# Aggregatibacter aphrophilus monospecies biofilms: strains HK83 and CCUG 11575 with and without hcp

Aggregatibacter aphrophilus is an oral commensal that carries a type VI secretion system (T6SS), a contact-dependent syringe-like apparatus that Gram-negative bacteria use to inject toxic effectors into neighbouring cells. Hcp (TssD) forms the inner tube of this apparatus and is needed for it to fire. Two A. aphrophilus strains, HK83 (from saliva) and CCUG 11575 (from a brain abscess), were grown as single-species biofilms alongside derivatives in which hcp was replaced by a kanamycin resistance cassette.

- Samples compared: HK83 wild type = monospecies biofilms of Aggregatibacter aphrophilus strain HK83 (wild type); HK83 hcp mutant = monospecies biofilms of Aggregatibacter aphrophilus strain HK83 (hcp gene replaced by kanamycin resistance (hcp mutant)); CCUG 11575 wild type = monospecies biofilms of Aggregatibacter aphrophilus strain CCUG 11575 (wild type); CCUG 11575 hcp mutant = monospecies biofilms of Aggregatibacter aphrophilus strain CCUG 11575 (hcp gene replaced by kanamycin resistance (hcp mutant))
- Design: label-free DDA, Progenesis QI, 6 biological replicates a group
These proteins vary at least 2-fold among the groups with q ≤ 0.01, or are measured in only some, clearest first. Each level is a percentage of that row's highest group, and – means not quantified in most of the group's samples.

| gene | name | HK83 wild type | HK83 hcp mutant | CCUG 11575 wild type | CCUG 11575 hcp mutant |
| --- | --- | --- | --- | --- | --- |
| DOL88_08275 | NurA domain-containing protein | 100 | 81 | <1 | <1 |
| DOL88_03610 | HTH OST-type domain-containing protein | 100 | 98 | <1 | <1 |
| NCTC5906_01150 | Predicted acetyltransferase | 77 | 100 | <1 | <1 |
| htpX | Protease HtpX | 1 | <1 | 100 | 96 |
| DOL88_08270 |  | 100 | 77 | 2 | 2 |
| DOL88_06255 | Uncharacterized protein | 61 | 100 | 2 | 2 |
| DOL88_07160 | CRISPR-associated helicase/endonuclease Cas3 | 93 | 100 | <1 | 2 |
| DOL88_09080 | Iron-sulfur cluster repair protein YtfE | 4 | 6 | 72 | 100 |
| DOL88_10475 | WD40 repeat domain-containing protein | 100 | 88 | 4 | 4 |
| yddA_1 | CDS102 | 100 | 1 | 59 | 1 |
| NCTC5906_00686 | DUF4868 domain-containing protein | 11 | 9 | 100 | 89 |
| NCTC5906_01723 | Uncharacterized protein | 5 | 5 | 88 | 100 |
| NCTC5908_02374 | Superfamily II helicase | 7 | 1 | 99 | 100 |
| DOL88_10590 | WD40 repeat domain-containing protein | 97 | 100 | 6 | 9 |
| DOL88_11515 | Oligopeptide ABC transporter ATP-binding protein OppF | 7 | 1 | 87 | 100 |
| DOL88_03625 | Acetolactate synthase | 100 | 97 | 5 | 6 |
| DPV99_00425 | Molybdopterin molybdenumtransferase | 5 | 5 | 100 | 92 |
| DOL88_04935 | Galactose/methyl galactoside import ATP-binding protein MglA | 78 | 100 | 8 | 9 |
| DPV99_11560 | MBL fold metallo-hydrolase | 5 | 5 | 63 | 100 |
| DPV99_02990 | Galactose/methyl galactoside import ATP-binding protein MglA | 88 | 100 | 7 | 7 |
| DOL88_04945 | LacI family DNA-binding transcriptional regulator | 58 | 100 | 3 | 6 |
| oppD | ABC transporter ATP-binding protein | 7 | 9 | 75 | 100 |
| DOL88_08265 | Methyltransferase | 100 | 82 | 9 | 10 |
| DPV99_07805 | DUF535 domain-containing protein | 5 | 10 | 94 | 100 |
| gsiA_1 | Glutathione import ATP-binding protein GsiA | 7 | 9 | 75 | 100 |
| DOL88_04950 | Galactose-1-phosphate uridylyltransferase | 65 | 100 | 9 | 9 |
| DOL88_09370 | Chorismate synthase | 100 | 66 | 9 | 10 |
| DOL88_04940 | D-galactose-binding periplasmic protein | 77 | 100 | 8 | 6 |
| galM | Aldose 1-epimerase | 89 | 100 | 9 | 10 |
| dnaX | DNA polymerase III subunit gamma/tau | 100 | 93 | 17 | 13 |
| DOL88_03240 | Metalloprotease PmbA | 33 | 12 | 100 | 58 |
| DOL88_01230 | Uncharacterized protein | 6 | 7 | 100 | 97 |
| DOL88_06260 | Uncharacterized protein | 82 | 100 | 18 | 16 |
| DOL88_00075 | NLPC_P60 domain-containing protein | 4 | 39 | – | 100 |
| mglB_2 | D-galactose/ D-glucose-binding protein | 96 | 100 | 10 | 6 |
| NCTC5908_01915 | WD40 repeat domain-containing protein | 100 | 50 | 14 | 14 |
| DOL88_02340 | Uncharacterized protein | 34 | 26 | 97 | 100 |
| DOL88_07780 | Uncharacterized protein | 97 | 100 | 18 | 18 |
| rsmI | Ribosomal RNA small subunit methyltransferase I | 100 | 92 | 14 | 14 |
| DOL88_03565 | TonB-dependent siderophore receptor | 95 | 100 | 24 | 27 |
| lpxC | UDP-3-O-acyl-N-acetylglucosamine deacetylase | 54 | 100 | 15 | 30 |
| DOL88_06835 | Histidine phosphatase family protein | 27 | 27 | 76 | 100 |
| DOL88_03465 | Uncharacterized protein | 100 | 92 | 26 | 35 |
| DOL88_00870 | Enoyl-CoA hydratase | 100 | 70 | 21 | 20 |
| DPV99_00520 | Acetolactate synthase | 100 | 80 | 24 | 24 |
| DOL88_03630 | Na+/H+ antiporter NhaC family protein | 76 | 100 | 17 | 17 |
| galK | Galactokinase | 15 | 6 | 89 | 100 |
| dapA | 4-hydroxy-tetrahydrodipicolinate synthase | 34 | 21 | 100 | 54 |
| NCTC5908_01287 | Uncharacterized protein | 27 | 29 | 93 | 100 |
| DOL88_03470 | Uncharacterized protein | 51 | 100 | 19 | 25 |
| DOL88_09420 | Uncharacterized protein | 30 | 100 | 40 | 98 |
| DPV99_02630 | Methyltransferase domain-containing protein | 20 | 20 | 88 | 100 |
| DOL88_08550 | DNA helicase | 99 | 100 | 33 | 24 |
| cas7c | Type I-C CRISPR-associated protein Cas7/Csd2 | 100 | 80 | 37 | 31 |
| NCTC5906_01722 | Toxin VasX N-terminal region domain-containing protein | 23 | 69 | 95 | 100 |
| DOL88_08420 | Alkylhydroperoxidase AhpD family core domain | 25 | 24 | 100 | 72 |
| DOL88_08700 | Pseudouridine synthase | 7 | 15 | 84 | 100 |
| DOL88_00135 | Late embryogenesis abundant protein | 41 | 31 | 86 | 100 |
| DPV99_09360 | ABC transporter ATP-binding protein | 28 | 29 | 65 | 100 |
| DOL88_05345 | Uncharacterized protein | 23 | 100 | 12 | 15 |
| DOL88_00930 | Uncharacterized protein | 48 | 21 | 100 | 21 |
| prmB | 50S ribosomal protein L3 glutamine methyltransferase | 98 | 100 | 33 | 22 |
| tfdB | 2,4-dichlorophenol 6-monooxygenase | 24 | 55 | 64 | 100 |
| efeU | Ferrous iron uptake protein | 35 | 45 | 83 | 100 |
| DOL88_03170 | YhcH/YjgK/YiaL family protein | 52 | 31 | 100 | 78 |
| lptF | Lipopolysaccharide export system permease protein LptF | 58 | 100 | 17 | 54 |
| rpmE2 | 50S ribosomal protein L31 type B | 67 | 100 | 49 | 34 |
| DOL88_04770 | UDP-N-acetylglucosamine-peptide N-acetylglucosaminyltransferase | 60 | 100 | 21 | 23 |
| murC | UDP-N-acetylmuramate--L-alanine ligase | 100 | 84 | 29 | 90 |
| DOL88_09390 | Uncharacterized protein | 49 | 15 | 100 | 34 |
| DPV99_06880 | Type II/IV secretion system protein | 100 | 29 | 36 | 17 |
| DOL88_01220 | DNA repair protein RadC | 22 | 31 | 100 | 91 |
| gdhA | Glutamate dehydrogenase | 67 | 100 | 44 | 29 |
| fumC | Fumarate hydratase class II | 81 | 49 | 100 | 38 |
| bamD | Outer membrane protein assembly factor BamD | 100 | 81 | 42 | 43 |
| DOL88_03740 | L,D-transpeptidase | 44 | 44 | 100 | 43 |
| NCTC5908_02476 | Methyltransferase domain | 90 | 100 | 61 | 35 |
| DOL88_03405 | Type I restriction-modification system endonuclease | 44 | 41 | 85 | 100 |
| ompF | Porin OmpF | 75 | 100 | 29 | 78 |
| NCTC5908_02474 | Uncharacterized conserved protein | 28 | 28 | 100 | 53 |
| DOL88_00420 | Lipopolysaccharide heptosyltransferase family protein | 97 | 100 | 39 | 37 |
| DOL88_10460 | DUF4123 domain-containing protein | 100 | 88 | 46 | 50 |
| clpV | Type VI secretion system ATPase TssH | 67 | 100 | 40 | 49 |
| asnA | Aspartate--ammonia ligase | 100 | 95 | 44 | 46 |
| DOL88_02485 | Porin | 41 | 100 | 20 | 57 |
| DOL88_00665 | Lipoprotein HlpB | 60 | 44 | 78 | 100 |
| menB | 1,4-dihydroxy-2-naphthoyl-CoA synthase | 100 | 67 | 96 | 42 |
| DOL88_10955 | Cold-shock protein | 57 | 58 | 100 | 31 |
| DOL88_00860 | Uncharacterized protein | 27 | 76 | 55 | 100 |
| DOL88_03930 | (Fe-S)-binding protein | 100 | 98 | 45 | 54 |
| DOL88_00820 | DUF4198 domain-containing protein | 63 | 39 | 100 | 69 |
| ydjH | Uncharacterized sugar kinase ydjH | 35 | 35 | 69 | 100 |
| DOL88_08545 | ATP-dependent endonuclease | 100 | 94 | 46 | 53 |
| DOL88_10655 | Uncharacterized protein | 100 | 57 | 38 | 46 |
| DOL88_02535 | Cytochrome-c peroxidase | 31 | 29 | 100 | 64 |
| NCTC5906_00823 | Type IV secretion system protein virB11 | 100 | 53 | 70 | 39 |
| DOL88_08345 | Peptide ABC transporter substrate-binding protein | 72 | 22 | 95 | 100 |
| DPV99_02730 | Beta-N-acetylhexosaminidase | 69 | 100 | 17 | 37 |
| purN | Phosphoribosylglycinamide formyltransferase | 57 | 100 | 36 | 48 |
| DOL88_07285 | ATP-sulfurylase small subunit | 91 | 25 | 84 | 100 |
| NCTC5906_01815 | Thioredoxin 2 | 100 | 97 | 33 | 47 |
| NCTC5908_00818 | Uncharacterized protein conserved in bacteria with a cystatin-like fold | 34 | 42 | 55 | 100 |
| NCTC5908_02384 | Uncharacterized protein predicted to be involved in DNA repair | 59 | 46 | 99 | 100 |
| metE | 5-methyltetrahydropteroyltriglutamate--homocysteine methyltransferase | 100 | 87 | 96 | 29 |
| era |  | 62 | 100 | 37 | 51 |
| DOL88_04700 | Potassium transporter | 79 | 100 | 31 | 59 |
| DOL88_10710 | ATP-dependent protease | 100 | 84 | 46 | 44 |
| DOL88_06650 | Recombinase | 61 | 100 | 31 | 36 |
| prfC | Peptide chain release factor 3 | 100 | 91 | 53 | 47 |
| DOL88_09460 | TonB-dependent receptor | 40 | 30 | 100 | 69 |
| NCTC5908_02038 | NAD(P)H nitroreductase | 39 | 53 | 100 | 98 |
| pgaC | Poly-beta-1,6-N-acetyl-D-glucosamine synthase | 35 | 69 | 49 | 100 |
| glmS | Glutamine--fructose-6-phosphate aminotransferase [isomerizing] | 98 | 100 | 49 | 47 |
| DOL88_07795 | Uncharacterized protein | 76 | 100 | 40 | 57 |
| DPV99_00950 | TolC family protein | 45 | 45 | 80 | 100 |
| pal | Peptidoglycan-associated protein | 71 | 44 | 77 | 100 |
| uvrC | UvrABC system protein C | 59 | 100 | 37 | 61 |
| surA | Peptidyl-prolyl cis-trans isomerase surA | 58 | 51 | 100 | 38 |
| DOL88_05515 | Aminoimidazole riboside kinase | 92 | 100 | 35 | 58 |
| DOL88_06740 | Glycerol-3-phosphate dehydrogenase/oxidase | 40 | 100 | 27 | 51 |
| DOL88_03115 | Nitric-oxide reductase large subunit | 60 | 100 | 32 | 88 |
| tolB | Tol-Pal system protein TolB | 49 | 44 | 100 | 72 |
| uvrA | UvrABC system protein A | 45 | 100 | 33 | 65 |
| recA | Protein RecA | 100 | 67 | 81 | 49 |
| moeB | Molybdopterin-synthase adenylyltransferase | 64 | 100 | 45 | 38 |
| NCTC5908_01286 | Uncharacterized protein | 44 | 45 | 96 | 100 |
| DOL88_10820 | Cupin | 48 | 33 | 100 | 49 |
| DOL88_01545 | Putrescine-binding periplasmic protein | 49 | 44 | 100 | 59 |
| thrB | Homoserine kinase | 40 | 35 | 100 | 42 |
| fbpA | Major ferric iron-binding protein | 46 | 29 | 100 | 62 |
| greA | Transcription elongation factor GreA | 62 | 43 | 100 | 41 |
| DPV99_01330 | Fructosamine kinase family protein | 100 | 94 | 45 | 65 |
| clpB | Chaperone protein ClpB | 100 | 48 | 81 | 96 |
| uvrD | DNA helicase | 100 | 77 | 40 | 39 |
| glpE | Thiosulfate sulfurtransferase GlpE | 100 | 79 | 56 | 39 |
| DOL88_10810 | Opacity protein and related surface antigens | 39 | 50 | 52 | 100 |
| DOL88_10660 | Glycoside hydrolase family 19 | 36 | 35 | 69 | 100 |
| DPV99_02640 | DUF1508 domain-containing protein | 43 | 36 | 100 | 57 |
| rlmB | 23S rRNA (guanosine-2'-O-)-methyltransferase RlmB | 100 | 44 | 90 | 50 |
| pgaB | Poly-beta-1,6-N-acetyl-D-glucosamine N-deacetylase PgaB | 43 | 55 | 60 | 100 |
| DOL88_01700 | Uncharacterized protein | 100 | 100 | 51 | 45 |
| DOL88_09920 | Surface-adhesin protein | 71 | 50 | 83 | 100 |
| DOL88_08920 | VWA domain-containing protein | 100 | 74 | 63 | 46 |
| DOL88_03755 | Oxoglutarate dehydrogenase (succinyl-transferring) | 61 | 100 | 46 | 73 |
| NCTC5908_02078 | Competence protein ComA | 100 | 73 | 54 | 45 |
| DOL88_02900 | FAD-dependent oxidoreductase | 40 | 49 | 42 | 100 |
| queF | NADPH-dependent 7-cyano-7-deazaguanine reductase | 95 | 71 | 100 | 42 |
| DOL88_02070 | Cell shape protein MreC | 71 | 100 | 47 | 61 |
| DOL88_04790 | Copper chaperone PCu(A)C | 44 | 48 | 100 | 44 |
| DOL88_10465 | Alpha/beta hydrolase | 81 | 100 | 50 | 63 |
| DOL88_09355 | Amino acid ABC transporter substrate-binding protein | 58 | 35 | 100 | 33 |
| guaB | Inosine-5'-monophosphate dehydrogenase | 73 | 100 | 47 | 79 |
| nrfC | Cytochrome c nitrite reductase Fe-S protein | 40 | 100 | 45 | 85 |
| atpD | ATP synthase subunit beta | 57 | 100 | 49 | 93 |
| dprA | DNA-protecting protein DprA | 100 | 63 | 44 | 54 |
| DOL88_10135 | Adhesin | 64 | 65 | 100 | 36 |
| DOL88_07655 |  | 48 | 42 | 100 | 36 |
| NCTC5906_01717 | DUF4123 domain-containing protein | 50 | 52 | 100 | 91 |
| DOL88_01865 | UPF0234 protein DOL88_01865 | 62 | 46 | 100 | 61 |
| DOL88_10270 | Lipoprotein | 100 | 50 | 93 | 66 |
| msbB | Lipid A biosynthesis myristoyltransferase | 100 | 93 | 42 | 61 |
| DOL88_02395 | Uncharacterized protein | 47 | 44 | 70 | 100 |
| trpF | Multifunctional fusion protein | 100 | 76 | 47 | 47 |
| tpl | Tyrosine phenol-lyase | 48 | 43 | 100 | 54 |
| DOL88_01525 | Uncharacterized protein | 86 | 44 | 100 | 53 |
| DOL88_01355 | 30S ribosomal protein S1 | 62 | 100 | 48 | 68 |
| hscB | Co-chaperone protein HscB homolog | 100 | 95 | 64 | 41 |
| spr | Endopeptidase | 38 | 100 | 46 | 70 |
| NCTC5908_02348 | Lipoprotein | 66 | 48 | 89 | 100 |
| hldE | Bifunctional protein HldE | 47 | 100 | 43 | 73 |
| DOL88_03710 | DUF3800 domain-containing protein | 62 | 80 | 47 | 100 |
| NCTC5906_00378 | O-Methyltransferase involved in polyketide biosynthesis | 64 | 46 | 43 | 100 |
| bcp | Thioredoxin peroxidase | 69 | 100 | 49 | 54 |
| rplB | 50S ribosomal protein L2 | 100 | 51 | 58 | 40 |
| rpmE | 50S ribosomal protein L31 | 66 | 42 | 100 | 51 |
| DOL88_02410 | Tautomerase | 92 | 45 | 100 | 41 |
| DOL88_02335 | Uncharacterized protein | 45 | 50 | 100 | 64 |
| cpxA | Histidine kinase | 59 | 100 | 48 | 71 |
| DPV99_08925 | Outer membrane lipoprotein carrier protein LolA | 57 | 64 | 100 | 40 |
| DOL88_03520 | Maltose operon protein MalM | 58 | 46 | 100 | 55 |
| DOL88_01805 | UPF0145 protein DOL88_01805 | 75 | 49 | 84 | 100 |
| rimO | Ribosomal protein S12 methylthiotransferase RimO | 60 | 100 | 47 | 63 |
| puuB | Gamma-glutamylputrescine oxidoreductase | 51 | 100 | 48 | 68 |
| DOL88_02670 | MFS transporter | 43 | 70 | 60 | 100 |
| DPV99_08895 | 3-oxoacyl-ACP reductase FabG | 73 | 44 | 100 | 52 |
| yadA_2 | Adhesin yadA | 58 | 44 | 100 | 57 |
| DOL88_09595 | Transporter | 78 | 49 | 100 | 78 |
| DOL88_05660 | TbpB_B_D domain-containing protein | 96 | 49 | 100 | 54 |
| recJ | Single-stranded-DNA-specific exonuclease RecJ | 86 | 100 | 49 | 83 |
| deaD | ATP-dependent RNA helicase DeaD | 54 | 100 | 50 | 60 |
| mrcB | Penicillin-binding protein 1B | 65 | 100 | 56 | 47 |
| trpS | Tryptophan--tRNA ligase | 100 | 98 | 66 | 49 |
| fabF_1 | 3-oxoacyl-[acyl-carrier-protein] synthase 2 | 100 | 59 | 48 | 49 |
| NCTC5908_01708 | Copper chaperone CopZ | 70 | 49 | 100 | 75 |
| DOL88_10690 | DUF4384 domain-containing protein | 66 | 100 | 50 | 83 |

The most variable proteins separate the two strains more than they separate wild type from mutant. Galactose uptake and metabolism (MglA, the D-galactose-binding periplasmic protein, galactose-1-phosphate uridylyltransferase, aldose 1-epimerase and a LacI-family regulator) is much higher in the HK83 pair. The CCUG 11575 pair shows more oligopeptide and glutathione ABC transporter subunits (OppD, OppF, GsiA) and the iron-sulfur repair protein YtfE. Some strain-specific signal may reflect differences in gene content or sequence rather than regulation.